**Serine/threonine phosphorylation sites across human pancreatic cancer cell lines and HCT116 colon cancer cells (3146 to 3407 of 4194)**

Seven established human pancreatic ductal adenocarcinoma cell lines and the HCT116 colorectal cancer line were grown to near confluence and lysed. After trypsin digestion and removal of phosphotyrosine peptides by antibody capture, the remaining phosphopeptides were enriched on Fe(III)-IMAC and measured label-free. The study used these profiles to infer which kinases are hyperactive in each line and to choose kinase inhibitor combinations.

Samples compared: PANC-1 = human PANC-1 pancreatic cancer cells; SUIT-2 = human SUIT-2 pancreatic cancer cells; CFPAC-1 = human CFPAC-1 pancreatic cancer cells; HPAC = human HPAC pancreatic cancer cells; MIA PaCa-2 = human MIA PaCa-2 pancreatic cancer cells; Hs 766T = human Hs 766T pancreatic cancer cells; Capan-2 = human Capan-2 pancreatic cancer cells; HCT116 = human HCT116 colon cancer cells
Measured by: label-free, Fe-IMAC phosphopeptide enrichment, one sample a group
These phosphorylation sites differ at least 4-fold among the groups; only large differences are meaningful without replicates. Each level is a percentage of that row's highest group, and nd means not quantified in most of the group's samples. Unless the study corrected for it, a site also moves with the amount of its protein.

gene	site	protein id	PANC-1	SUIT-2	CFPAC-1	HPAC	MIA PaCa-2	Hs 766T	Capan-2	HCT116
CCAR1	S626	Q8IX12	45	54	100	62	51	42	nd	25
EIF2B4	S191	Q9UI10	nd	16	100	nd	nd	nd	nd	nd
REPS2	S493	Q8NFH8	19	36	60	47	25	nd	100	nd
EEF2K	S72	O00418	66	21	nd	18	77	93	32	100
RAB11FIP1	S234	Q6WKZ4	nd	20	100	48	25	nd	59	33
REXO4	S15	Q9GZR2	21	48	12	28	100	nd	27	65
NAV1	S296	Q8NEY1	nd	29	100	nd	nd	nd	11	44
SOX13	S324	Q9UN79	8	nd	21	29	nd	100	nd	nd
PCBP2	S173	Q15366	56	100	30	24	56	94	40	75
SUPT5H	S32 and/or S36	O00267	100	23	nd	40	34	nd	32	18
MACF1	S2006	Q9UPN3	100	32	nd	nd	23	100	nd	nd
RBL2	T401	Q08999	15	70	9	8	66	18	100	nd
UCHL3	S130	P15374	19	20	30	41	43	100	55	32
SHROOM3	S1221	Q8TF72	7	26	82	100	14	74	64	37
TBC1D4	S570	O60343	23	69	nd	73	100	nd	78	nd
SP100	S451	P23497	nd	nd	27	nd	100	nd	20	18
MPHOSPH8	S403	Q99549	36	59	20	41	100	86	65	83
MPZL2	T214	O60487	nd	nd	63	52	4	nd	100	nd
ZNF830	S351	Q96NB3	33	100	17	26	17	9	18	10
FAM83H	S513	Q6ZRV2	14	9	54	100	37	15	67	14
PRPF40A	T932 and/or S933 and/or S935	O75400	73	100	75	32	30	25	92	81
CAMSAP3	S1048	Q9P1Y5	nd	25	38	34	16	nd	100	31
LSR	S424	Q86X29	23	nd	66	100	nd	nd	21	nd
DLC1	S523 and/or S526	Q96QB1	nd	76	11	78	100	nd	17	nd
OSTM1	T324	Q86WC4	100	nd	nd	nd	nd	nd	4	48
MAP3K20	S691	Q9NYL2	100	nd	12	nd	11	nd	10	nd
KRT8	S410	P05787	25	23	100	64	40	21	64	6
AMPD2	S46	Q01433	9	8	11	nd	7	100	25	61
KIAA1671	S402	Q9BY89	18	nd	62	20	18	100	14	35
CDC42BPA	T992	Q5VT25	9	100	15	18	10	nd	nd	nd
DOCK4	S1700	Q8N1I0	nd	15	49	nd	64	100	nd	nd
PHLDB2	T574	Q86SQ0	nd	26	27	23	100	69	nd	23
FBXW9	S18	Q5XUX1	35	nd	39	42	100	28	23	49
TLN2	T1843	Q9Y4G6	26	22	nd	nd	nd	100	25	36
ATXN2L	S306	Q8WWM7	100	60	42	19	52	79	55	86
TNS4	S253	Q8IZW8	nd	13	54	20	nd	100	nd	nd
YES1	S40	P07947	42	100	nd	16	64	nd	nd	nd
TMPO	S156	P42166	17	25	32	100	24	7	25	34
ATAD1	S319	Q8NBU5	18	nd	nd	100	37	21	nd	nd
WASHC2A	S1114	Q641Q2	nd	100	33	35	45	50	25	nd
ATP2B1	T1165	P20020	31	12	12	100	47	23	79	49
CAVIN1	S389	Q6NZI2	84	55	55	32	7	100	59	13
CAVIN1	S387	Q6NZI2	84	55	55	32	32	100	59	13
CAVIN1	S365	Q6NZI2	60	55	35	11	32	100	59	nd
PAWR	T163	Q96IZ0	nd	100	nd	nd	41	33	18	nd
LUZP1	S932	Q86V48	7	nd	nd	nd	nd	100	nd	35
RBM15B	S562	Q8NDT2	81	60	50	46	100	41	20	28
CCNL2	S330	Q96S94	29	47	12	83	68	29	36	100
MCMBP	T160	Q9BTE3	29	54	37	15	47	92	49	100
TBC1D13	S184	Q9NVG8	16	nd	nd	nd	81	100	10	nd
FANCI	S407	Q9NVI1	53	33	13	nd	47	42	79	100
TRIP10	S482	Q15642	86	87	85	100	53	16	26	55
CRACDL	S910	Q6NV74	nd	nd	nd	nd	nd	100	10	nd
SYNPO	S854	Q8N3V7	100	nd	14	37	nd	58	nd	nd
NOS1AP	S266	O75052	65	42	nd	100	47	39	23	23
MLLT1	S292	Q03111	77	58	54	79	62	13	100	34
ARHGEF2	S956	Q92974	nd	nd	100	20	24	nd	nd	31
NUMA1	T2015	Q14980	32	57	100	74	49	39	44	21
OSBPL10	S201	Q9BXB5	76	75	100	21	23	11	16	nd
CENPF	S3079	P49454	nd	nd	nd	16	100	75	56	42
EPB41L1	S678	Q9H4G0	nd	21	20	66	nd	100	60	nd
NOP2	S67	P46087	31	49	4	12	62	73	29	100
PML	T867	P29590	nd	nd	94	12	14	14	100	nd
SPECC1L	S868	Q69YQ0	17	100	47	34	72	42	nd	67
CWC25	S218	Q9NXE8	nd	nd	94	60	100	21	65	nd
SASH1	S721	O94885	69	66	37	45	55	100	68	15
CGN	S338	Q9P2M7	nd	nd	100	54	10	nd	77	nd
BCL9L	S750	Q86UU0	23	55	34	49	76	81	100	52
TALDO1	S237	P37837	29	15	37	nd	nd	33	100	nd
SARG	S185	Q9BW04	nd	nd	71	100	25	nd	83	nd
PJA1	T277	Q8NG27	18	58	92	19	29	91	100	36
NAB2	S159 and/or S162	Q15742	nd	9	11	14	nd	7	nd	100
ZC3HAV1	S284	Q7Z2W4	31	36	nd	21	nd	100	41	nd
MAPT	S579	P10636	nd	38	nd	nd	11	nd	30	100
PIK3AP1	S656	Q6ZUJ8	nd	13	100	nd	nd	nd	nd	nd
PXN	S258	P49023	78	95	69	42	100	74	nd	15
ITPRID2	T1168	P28290	31	97	100	41	42	13	27	97
HDAC4	S467	P56524	nd	82	37	27	23	59	100	36
CTNND1	S300	O60716	nd	nd	73	68	nd	21	100	20
RGPD3/RGPD1/RGPD2/…	S1305	A6NKT7	54	nd	14	19	17	12	21	100
GTF3C1	S1611	Q12789	43	19	25	45	67	51	54	100
USP15	T226	Q9Y4E8	nd	44	55	21	27	nd	nd	100
ERCC6L	S1188	Q2NKX8	nd	nd	12	nd	nd	100	nd	nd
NHSL2	S1214	Q5HYW2	nd	nd	16	nd	nd	100	nd	nd
LSM14A	S178	Q8ND56	100	37	83	nd	nd	nd	25	80
MICALL1	S484	Q8N3F8	35	15	32	100	21	67	22	nd
NCL	T84	P19338	34	47	nd	18	nd	100	nd	nd
CLTC	T394	Q00610	63	70	100	83	28	33	7	34
LMO7	S1516	Q8WWI1	nd	16	70	100	14	37	33	nd
TNKS1BP1	S1158	Q9C0C2	30	13	nd	nd	nd	nd	100	nd
CARD11	S593	Q9BXL7	nd	20	100	71	39	nd	69	nd
RIOK2	S337	Q9BVS4	28	21	17	24	nd	nd	40	100
HSH2D	S298	Q96JZ2	nd	nd	100	nd	nd	nd	16	nd
PSIP1	T122 and/or S129	O75475	20	30	16	77	100	35	39	34
PBK	T9	Q96KB5	21	32	nd	nd	27	56	27	100
PCDH7	S1011	O60245	15	10	41	100	nd	nd	nd	nd
EHMT2	S173	Q96KQ7	21	52	12	23	80	43	nd	100
AFAP1	S687	Q8N556	nd	nd	15	nd	100	nd	nd	15
C16orf74	T44	Q96GX8	nd	nd	5	nd	25	73	100	48
NHERF1	S269	O14745	nd	nd	nd	nd	nd	23	nd	100
PARD3	S728	Q8TEW0	31	100	75	11	57	nd	35	37
AFAP1L2	S796	Q8N4X5	72	10	43	25	nd	100	53	nd
DUSP6/DUSP7/DUSP9	S331	Q16828	17	18	9	65	6	11	15	100
NOPCHAP1	S178	Q8N5I9	62	100	nd	24	40	46	14	97
RSF1	S1359	Q96T23	73	72	52	100	42	33	43	14
CNP	S170	P09543	22	33	100	34	22	18	38	31
RHBDF1	S76	Q96CC6	18	13	34	27	nd	100	49	nd
RASAL2	S736	Q9UJF2	36	100	44	40	56	17	34	12
MYOF	S731	Q9NZM1	39	24	60	7	61	100	nd	nd
PLEC	S4658	Q15149	21	10	65	100	nd	88	53	nd
MIA3	S1678	Q5JRA6	100	21	54	58	43	39	51	47
CDC42EP4	S11	Q9H3Q1	5	nd	8	nd	nd	100	13	nd
SAMD4B	S628	Q5PRF9	100	8	8	11	nd	31	33	7
LMNA	T3	P02545	16	26	50	nd	26	100	57	27
ZNRF2	S82	Q8NHG8	34	20	nd	nd	41	nd	100	nd
PKP2	S132	Q99959	nd	16	100	53	21	5	71	nd
CTNND1	S861	O60716	11	nd	29	41	14	nd	100	nd
ZYX	S259	Q15942	100	65	53	53	35	35	nd	15
CDC42EP4	S18	Q9H3Q1	100	27	51	nd	nd	nd	nd	9
PTBP1	S459	P26599	nd	nd	100	9	nd	nd	nd	nd
ARHGEF40	S262	Q8TER5	21	100	40	17	48	nd	nd	nd
FAM53C	S122	Q9NYF3	100	66	39	23	54	37	56	54
CHEK2	S260	O96017	32	19	nd	66	15	100	37	nd
ATN1	S77	P54259	15	49	34	52	41	34	27	100
USP32	S1372	Q8NFA0	25	56	100	34	47	nd	20	37
NHSL3	S93 and/or S96	Q9P206	30	20	61	100	26	46	95	19
TLN1	S425	Q9Y490	90	35	10	11	71	100	17	37
HDAC7	S181	Q8WUI4	nd	38	72	32	28	100	nd	12
NHSL1	S1167	Q5SYE7	50	100	nd	26	21	39	21	nd
SHB	S166	Q15464	58	76	100	53	28	73	25	12
TTC9	S15	Q92623	nd	nd	100	43	22	56	37	nd
TGOLN2	S298	O43493	54	65	nd	20	100	53	73	32
BICC1	S679	Q9H694	nd	42	100	nd	8	nd	15	nd
EIF6	S239	P56537	nd	nd	86	43	100	49	nd	21
BRF1	T365	Q92994	nd	64	21	53	64	nd	nd	100
ORC2	T116	Q13416	40	100	14	19	76	67	39	19
KIF23	S684	Q02241	34	68	100	nd	50	35	14	53
CASKIN2	S858	Q8WXE0	62	28	30	25	23	100	24	30
TCF20	T1671	Q9UGU0	37	24	nd	100	26	33	28	39
KRT20	S13	P35900	nd	4	100	nd	nd	nd	nd	nd
DEK	S51	P35659	nd	49	35	nd	60	80	100	16
GAPVD1	S1105	Q14C86	nd	nd	nd	24	32	100	23	nd
KHDRBS1	S20	Q07666	100	55	51	46	24	27	46	78
OSBPL1A	S499	Q9BXW6	100	20	nd	23	91	nd	75	nd
SH3BP5L	S350	Q7L8J4	78	17	80	100	35	62	47	42
DCBLD2	S724	Q96PD2	nd	18	100	30	14	16	33	27
BAIAP2L1	T248	Q9UHR4	23	14	14	100	nd	nd	32	9
ETV6	T18	P41212	30	16	10	100	34	nd	75	nd
PATJ	S645	Q8NI35	23	19	100	78	14	23	50	40
EEF1G	T46	P26641	96	40	14	34	18	100	29	70
TGM2	S216	P21980	nd	nd	82	12	75	nd	100	nd
CLIP1	S143	P30622	100	67	71	19	70	81	62	nd
CBX4	S415	O00257	63	17	23	59	17	25	27	100
EPHA2	S897	P29317	17	35	99	89	23	100	79	30
EPHA2	S901	P29317	17	35	99	nd	23	100	79	30
ARHGAP23	S372	Q9P227	nd	13	100	51	95	47	nd	nd
RAB3IP	S288	Q96QF0	75	100	85	68	nd	nd	12	48
MTSS2	S601	Q765P7	39	16	100	23	50	nd	67	nd
TEAD3	S11	Q99594	17	29	63	100	73	59	nd	31
PDXDC1	S722	Q6P996	46	23	49	38	14	nd	100	15
TIMELESS	S1173	Q9UNS1	66	100	nd	20	63	64	75	nd
ARHGAP31	S1432	Q2M1Z3	5	nd	nd	nd	nd	100	nd	nd
EIF4A3	T163	P38919	nd	nd	20	10	26	22	nd	100
DDX10	S831	Q13206	30	29	nd	23	30	19	27	100
STIM2	S680	Q9P246	28	13	24	21	18	38	21	100
MARVELD2	S161	Q8N4S9	52	24	91	94	13	nd	100	56
HNRNPA2B1	S29	P22626	94	65	100	37	21	33	9	35
INPP5F	S942	Q9Y2H2	100	55	94	39	22	83	30	37
TCOF1	T310	Q13428	nd	59	nd	18	42	53	40	100
CARMIL1	T916	Q5VZK9	nd	38	100	33	22	30	68	24
METTL16	S329	Q86W50	73	68	22	29	82	51	28	100
PTPN14	S314	Q15678	100	19	100	71	84	50	51	17
POLR1D	S104	P0DPB5	35	34	20	39	59	100	64	33
ESF1	T319	Q9H501	80	nd	22	76	nd	3	100	nd
SIPA1L1	S1528	O43166	21	27	72	100	25	nd	51	28
FBXL20	T417	Q96IG2	19	40	100	69	44	10	nd	34
NMT2	S70	O60551	nd	33	42	21	100	38	nd	nd
SIPA1L1	S1647 and/or S1650	O43166	25	31	100	70	22	nd	36	16
NDRG1	T328	Q92597	nd	14	50	50	79	100	34	24
JPT1	T54	Q9UK76	100	31	57	22	39	37	46	nd
NOP56	S519	O00567	41	31	13	19	29	18	18	100
TCOF1	S1410	Q13428	nd	79	25	45	55	100	35	21
HPS5	S534	Q9UPZ3	100	22	15	20	17	25	9	15
CRTC2	S86 and/or S90	Q53ET0	26	47	100	68	nd	26	15	7
MZT2A/MZT2B	S139	Q6P582	62	58	38	100	49	20	nd	40
GATAD2A	S340	Q86YP4	30	72	23	26	100	54	56	68
ARHGEF11	S556	O15085	79	49	24	100	nd	44	20	51
TK1	S13	P04183	46	17	18	22	63	26	25	100
PKP4	S75	Q99569	48	100	14	16	45	32	10	21
ERRFI1	S276	Q9UJM3	100	nd	23	39	nd	nd	27	nd
TPMT	S14	P51580	45	25	100	98	21	50	50	42
RICTOR	T1135	Q6R327	33	40	nd	45	23	100	71	32
ABCC1	S921	P33527	82	23	nd	24	14	100	50	18
TJP3	S346	O95049	nd	nd	23	71	nd	nd	100	30
NFIA	S280 and/or S287	Q12857	14	20	16	24	9	100	12	34
PLCL2	T584	Q9UPR0	38	60	23	100	32	nd	30	nd
JUN	T239	P05412	nd	nd	nd	18	100	19	nd	19
ARHGEF2	S122	Q92974	100	42	52	62	27	nd	11	30
PTS	S19	Q03393	100	93	52	23	29	26	41	25
STIM2	S719	Q9P246	27	18	nd	20	nd	nd	nd	100
SH3BP2	S416	P78314	36	34	61	87	13	nd	100	nd
TPD52	S171	P55327	57	100	100	21	nd	nd	nd	nd
WASHC2A/WASHC2C	S1075	Q641Q2	100	67	30	27	32	19	21	39
PITPNM1	S373	O00562	22	nd	59	80	49	100	nd	nd
NHERF1	S290	O14745	27	35	61	100	20	61	64	34
ERBIN	S598	Q96RT1	nd	nd	38	58	nd	24	100	26
CPSF1	S766	Q10570	100	54	66	nd	54	30	23	88
UFD1	S247	Q92890	89	76	17	10	57	100	51	86
KIAA1217	S1461	Q5T5P2	37	10	100	nd	9	nd	64	22
BCKDHA	S347	P12694	nd	6	5	38	14	nd	100	nd
LYST	S2124	Q99698	100	20	19	38	10	46	21	nd
MAP1B	S1852	P46821	25	6	100	nd	nd	nd	nd	nd
IRS2	S679	Q9Y4H2	nd	40	39	100	19	42	19	nd
NAGK	S76	Q9UJ70	56	30	60	100	31	45	86	25
FARP1	S433	Q9Y4F1	33	51	25	51	82	21	58	100
KPNA1	T3	P52294	70	51	38	25	100	nd	44	84
SLC1A4	S507	P43007	nd	93	nd	21	67	100	nd	nd
ZNRF2	S145	Q8NHG8	61	16	16	31	15	12	100	17
CEP170B	S954	Q9Y4F5	nd	10	nd	100	nd	29	25	65
CEP170B	S951	Q9Y4F5	nd	10	nd	100	nd	29	25	nd
USP14	S143	P54578	55	78	12	39	100	54	53	19
AHNAK	T3716	Q09666	100	27	26	27	42	11	9	nd
MTMR3	S633	Q13615	47	24	68	100	23	48	35	37
MAST4	S1779	O15021	nd	40	40	37	nd	100	21	nd
EPB41L4A	S389	Q9HCS5	nd	nd	nd	7	14	100	99	18
HTT	S1874	P42858	25	22	100	nd	nd	87	21	nd
FGD1	S116	P98174	nd	29	nd	nd	nd	100	18	nd
HAUS6	S406	Q7Z4H7	22	35	21	31	24	25	nd	100
PALM3	S375	A6NDB9	nd	nd	54	nd	9	nd	55	100
PDLIM2	S134	Q96JY6	11	36	100	32	91	65	23	9
MYO18A	S2007	Q92614	nd	41	100	35	70	16	nd	11
EEF2	T435	P13639	38	67	22	29	53	38	15	100
KIAA1671	S508	Q9BY89	8	12	10	nd	13	100	27	nd
C1orf226	S18	A1L170	nd	nd	nd	100	8	nd	nd	nd
ERRFI1	S326	Q9UJM3	99	100	30	44	25	12	36	89
ATG2B	S240	Q96BY7	7	100	56	33	65	33	45	nd
MDC1	S1775	Q14676	56	35	nd	9	32	19	nd	100
NF2	S13	P35240	91	85	100	27	nd	54	19	24
PPP1R12C	S427	Q9BZL4	100	44	33	95	61	57	23	nd
ATRX	T674	P46100	21	51	28	nd	100	96	nd	nd
CDCA7L	T77 and/or S79	Q96GN5	nd	36	nd	11	100	18	22	24
WAC	T457	Q9BTA9	100	39	29	59	63	nd	24	21
OBI1	S210	Q5W0B1	23	57	nd	6	57	100	20	16
CRACDL	S692	Q6NV74	nd	nd	3	nd	nd	100	nd	nd
ZYX	S281	Q15942	100	70	38	51	44	54	36	25
ASAP1	S1041	Q9ULH1	10	nd	nd	14	nd	100	28	23
ANLN	T364	Q9NQW6	100	54	nd	13	41	66	31	32
MAP4K5	S335	Q9Y4K4	14	29	45	44	48	49	100	13
PRPF40B	S832	Q6NWY9	21	33	100	56	nd	nd	62	22
CLIP1	T287	P30622	nd	nd	nd	11	100	99	30	55
TNKS1BP1	S435	Q9C0C2	43	42	59	30	55	100	36	15
SKA3	S155	Q8IX90	36	92	nd	22	58	71	40	100
SLC35C2	S335	Q9NQQ7	100	47	60	14	63	25	45	51
MIER3	S156	Q7Z3K6	64	100	22	75	21	36	41	67
C6orf132	S736	Q5T0Z8	11	11	36	100	nd	nd	40	nd
MAP7D1	S86	Q3KQU3	54	56	nd	nd	37	100	17	14
KIDINS220	S1521 and/or S1526	Q9ULH0	44	nd	9	18	40	100	44	39
WDR4	S391	P57081	100	43	26	28	17	nd	40	57
LMO7	S300	Q8WWI1	nd	nd	14	100	4	10	12	nd
PAICS	S107	P22234	26	36	100	40	32	14	35	46
RING1	S38	Q06587	33	41	39	47	44	20	30	100
TSC2	S939	P49815	88	43	22	100	44	69	71	34